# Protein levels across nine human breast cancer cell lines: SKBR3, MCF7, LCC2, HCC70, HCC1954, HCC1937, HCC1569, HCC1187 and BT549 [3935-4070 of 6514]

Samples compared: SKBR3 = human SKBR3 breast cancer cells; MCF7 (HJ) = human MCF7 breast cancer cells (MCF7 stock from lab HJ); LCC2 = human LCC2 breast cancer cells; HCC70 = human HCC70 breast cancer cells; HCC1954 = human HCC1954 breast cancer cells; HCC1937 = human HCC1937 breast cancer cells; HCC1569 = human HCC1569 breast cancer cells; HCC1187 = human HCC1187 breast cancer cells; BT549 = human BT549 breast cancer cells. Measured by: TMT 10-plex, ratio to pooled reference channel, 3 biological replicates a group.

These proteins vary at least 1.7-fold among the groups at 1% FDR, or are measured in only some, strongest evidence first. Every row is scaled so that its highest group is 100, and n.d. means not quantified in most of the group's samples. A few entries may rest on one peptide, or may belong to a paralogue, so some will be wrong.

symbol	SKBR3	MCF7 (HJ)	LCC2	HCC70	HCC1954	HCC1937	HCC1569	HCC1187	BT549
VIRMA	50	61	62	60	65	62	76	75	100
TXNL1	67	64	80	57	79	51	61	81	100
TUFT1	80	90	71	90	88	72	47	100	88
WASF3	66	44	64	26	26	24	100	40	68
MBNL2	70	55	42	81	79	100	84	73	77
COQ2	66	79	70	45	73	66	70	35	100
STAT1	52	74	82	82	84	93	52	100	79
BRD4	51	62	60	81	60	73	61	100	56
MIS18BP1	53	60	100	68	69	61	52	50	79
CCM2	69	73	46	100	57	52	51	81	68
SSBP1	91	80	51	75	67	63	100	80	79
YY1	49	100	93	65	51	52	58	78	46
PPP1R13L	83	63	67	76	100	72	49	70	60
PTBP3	70	93	65	95	75	77	53	100	49
ACYP2	67	62	43	88	56	100	82	50	50
ING5	85	100	99	54	76	47	96	57	63
STXBP6	68	38	65	35	46	65	100	66	39
TJP1	63	76	54	77	100	96	54	86	54
PFKP	52	100	80	83	74	57	64	77	96
WDR47	66	88	78	55	65	64	55	48	100
MTHFSD	43	72	74	100	62	73	82	69	57
DHX33	100	62	61	42	70	58	57	50	58
TMED8	58	100	56	65	47	48	48	62	74
GPC1	44	64	46	92	77	76	100	40	78
SMG8	49	100	79	58	66	60	55	59	54
NAPB	40	100	57	62	31	64	73	94	57
EEF2K	76	73	100	64	53	49	52	46	48
NDUFB8	100	75	84	58	56	42	61	61	62
CAMKMT	100	59	70	52	51	47	54	51	39
SLC2A1	100	43	58	57	73	55	46	62	49
NDUFA8	100	75	84	51	64	61	55	64	64
KDSR	58	49	54	95	84	56	87	71	100
EMC4	42	94	64	71	93	92	59	73	100
EIF4EBP3	42	23	23	64	25	30	100	63	42
EIF6	100	51	66	55	72	73	76	55	78
SFXN5	49	100	45	48	36	45	38	63	32
KIF24	50	47	43	85	51	68	46	54	100
DSCC1	62	78	78	95	100	79	57	49	53
NIPSNAP1	60	83	72	85	61	51	100	67	48
PRPF40B	100	58	54	83	69	48	58	50	37
LYSMD3	64	71	61	49	54	52	62	42	100
PHF19	43	68	63	59	76	88	53	46	100
UNC13B	59	86	61	68	55	61	47	92	100
NOA1	100	54	62	49	67	69	69	47	51
NDUFV1	100	65	77	51	56	56	59	61	59
TMEM126A	100	67	64	60	54	66	77	45	64
SUOX	93	93	100	43	49	61	57	87	56
CDKN3	37	66	95	60	55	100	39	43	54
CDC42EP5	93	40	74	37	52	46	100	34	37
KCTD15	100	45	69	60	59	55	60	41	41
ARHGEF28	41	63	70	80	67	74	54	42	100
MFAP3L	100	23	26	29	34	34	53	42	32
CLGN	100	67	50	55	42	41	65	36	44
MINK1	86	61	47	88	67	76	100	59	85
ALMS1	49	85	83	68	66	100	64	65	56
MLEC	55	63	50	68	52	61	100	52	70
YKT6	100	73	52	84	71	64	64	100	75
ASCC3	91	78	83	90	100	92	67	51	81
EIF2B5	100	64	64	66	69	69	63	62	49
GTF2IRD1	100	66	57	53	56	45	58	71	53
NIBAN2	77	70	51	86	79	78	60	60	100
CARS2	100	48	50	91	61	71	73	87	81
HDAC8	50	42	40	77	48	41	77	100	58
GGCX	87	52	56	100	57	88	84	89	90
SIK3	74	49	51	53	66	100	74	91	81
PEBP1	61	88	67	60	52	64	100	86	53
PANK4	100	76	67	82	66	57	49	83	76
ALDH7A1	58	53	60	61	69	87	100	99	65
HS2ST1	56	47	43	60	47	59	55	40	100
ARHGAP35	100	62	68	69	63	55	55	63	51
IGBP1	65	58	55	76	91	69	52	100	80
MSRB3	43	33	30	35	42	36	73	94	100
CYLD	73	50	51	99	87	94	79	92	100
TAP2	17	25	30	86	34	42	30	39	100
EIF2B4	100	71	66	66	74	68	66	62	49
CUEDC2	42	55	71	61	65	51	65	59	100
LRP5	54	51	42	40	48	46	100	61	54
CFAP97	70	40	69	57	62	90	91	66	100
NDUFAF5	100	57	69	45	53	61	55	51	57
TIMM10	100	59	88	55	66	71	51	55	81
CIBAR1	45	47	43	36	39	52	100	33	88
UBOX5	89	37	44	40	60	42	100	71	37
ARHGAP5	81	52	83	90	100	79	63	64	58
GMPPB	100	59	58	75	65	67	52	51	70
CLUAP1	67	89	95	70	61	56	100	48	76
MYB	50	100	85	43	48	33	45	46	37
ZMYND8	65	92	93	88	64	52	100	84	73
CCDC102A	55	56	56	43	76	100	70	85	78
MCCC2	100	85	81	58	52	64	73	58	54
TBC1D4	72	53	61	84	70	63	100	55	95
KIAA0753	44	47	46	36	52	75	41	66	100
SMARCD1	60	61	66	64	58	50	69	70	100
ARHGEF38	100	30	57	74	55	50	45	31	32
RCOR1	59	100	92	71	65	55	64	82	51
BAMBI	36	42	59	33	49	45	63	52	100
CLTC	72	100	80	75	67	67	63	60	50
KAZN	82	55	49	100	69	62	78	55	48
KCTD9	50	50	67	49	59	60	60	66	100
PAAT	52	66	83	50	67	98	94	50	100
PIGO	60	81	60	100	50	68	51	50	40
PUM3	55	51	51	63	100	60	63	59	67
CHST11	79	39	39	42	49	66	78	58	100
HEMK1	49	42	44	56	47	100	47	32	44
DSTYK	56	78	70	47	55	49	64	57	100
ZRANB3	42	96	100	47	62	68	77	82	58
STXBP3	75	100	90	90	70	89	61	51	75
KTN1	81	52	74	100	82	68	66	84	97
MINDY4	100	43	38	90	63	47	59	44	48
EFNA5	32	29	32	65	37	36	36	100	35
STUB1	85	86	100	67	67	53	61	56	59
MBOAT2	100	39	47	67	70	61	49	69	72
KDM4B	61	61	81	47	49	47	49	100	53
ATXN1	62	100	48	88	65	56	48	36	52
GABARAPL1	90	30	42	89	62	77	97	43	100
ATP6V1D	100	71	58	59	52	65	52	66	77
SCFD1	84	61	73	100	80	95	53	59	61
NEMP1	73	67	61	51	58	48	61	58	100
HSDL2	91	68	53	73	66	100	52	71	59
FUNDC2	72	95	70	77	59	43	64	84	100
CUTA	48	58	51	56	59	59	54	53	100
RUNX1	46	52	40	74	100	76	72	45	89
ZNF3	71	72	62	58	54	41	89	100	49
GOSR1	100	49	54	51	73	60	54	55	50
MTHFD1	67	100	96	86	70	81	52	68	68
PAK4	97	91	100	66	75	68	59	87	53
LRRC45	65	67	100	59	53	54	44	66	45
TMEM120A	71	53	43	57	44	38	100	54	53
IQCB1	47	74	92	72	64	88	73	100	95
SURF2	100	72	74	50	72	89	57	59	52
CAMSAP1	51	79	61	59	78	66	62	100	81
SMARCD2	93	99	85	100	82	66	69	77	52
NUMBL	87	62	68	58	78	61	66	46	100
PATL1	53	50	51	57	70	74	65	100	67
TPM4	51	96	60	62	79	74	57	100	73
ZNF746	59	73	63	52	64	50	84	100	40
UBN1	79	75	100	76	73	64	98	52	72